Urinary metabolites in people with advanced lung cancer by time before death (reversed-phase LC-MS, negative mode)

Spot urine samples were collected from inpatients with incurable lung cancer in hospitals and hospices. Each patient's sample closest to death was assigned to a group by how long before death it was taken, which was known only afterwards. The groups therefore contain different patients, and samples were taken at no set time of day without correction for urine dilution. Diet was not controlled, and the patients received a range of palliative medications.

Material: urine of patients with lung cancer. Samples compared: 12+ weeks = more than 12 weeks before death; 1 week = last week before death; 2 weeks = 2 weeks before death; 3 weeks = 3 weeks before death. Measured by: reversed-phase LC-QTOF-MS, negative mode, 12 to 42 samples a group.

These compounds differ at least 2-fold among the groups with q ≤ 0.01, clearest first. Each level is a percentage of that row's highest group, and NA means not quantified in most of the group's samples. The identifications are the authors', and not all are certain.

Sarcosine | 12+ weeks = 12, 1 week = 100, 2 weeks = 47, 3 weeks = 31
Quinic acid | 12+ weeks = 100, 1 week = 17, 2 weeks = 38, 3 weeks = 36
3-Methylglutaric acid | 12+ weeks = 28, 1 week = 100, 2 weeks = 68, 3 weeks = 36
Carnitine | 12+ weeks = 20, 1 week = 65, 2 weeks = 80, 3 weeks = 100
Glucuronic acid | 12+ weeks = 63, 1 week = 84, 2 weeks = 100, 3 weeks = 33
Cortisol | 12+ weeks = 41, 1 week = 100, 2 weeks = 27, 3 weeks = 31
Glucose 6-phosphate | 12+ weeks = 26, 1 week = 100, 2 weeks = 33, 3 weeks = 69
3-Hydroxybenzaldehyde | 12+ weeks = 34, 1 week = 100, 2 weeks = 61, 3 weeks = 43
Malic acid | 12+ weeks = 33, 1 week = 71, 2 weeks = 63, 3 weeks = 100
Dihydrofolic acid | 12+ weeks = 39, 1 week = 100, 2 weeks = 73, 3 weeks = 58
Hypoxanthine | 12+ weeks = 40, 1 week = 85, 2 weeks = 72, 3 weeks = 100
Kynurenic acid | 12+ weeks = 44, 1 week = 78, 2 weeks = 46, 3 weeks = 100
Allotetrahydrocortisol | 12+ weeks = 50, 1 week = 100, 2 weeks = 39, 3 weeks = 47

Sarcosine, cortisol and the cortisol breakdown product allotetrahydrocortisol are highest in the final week of life. Quinic acid, which comes mainly from coffee and plant foods, is highest more than three months before death, consistent with eating and drinking less near the end of life. Carnitine is higher in all of the last three weeks than in the earliest group, though it peaks three weeks before death.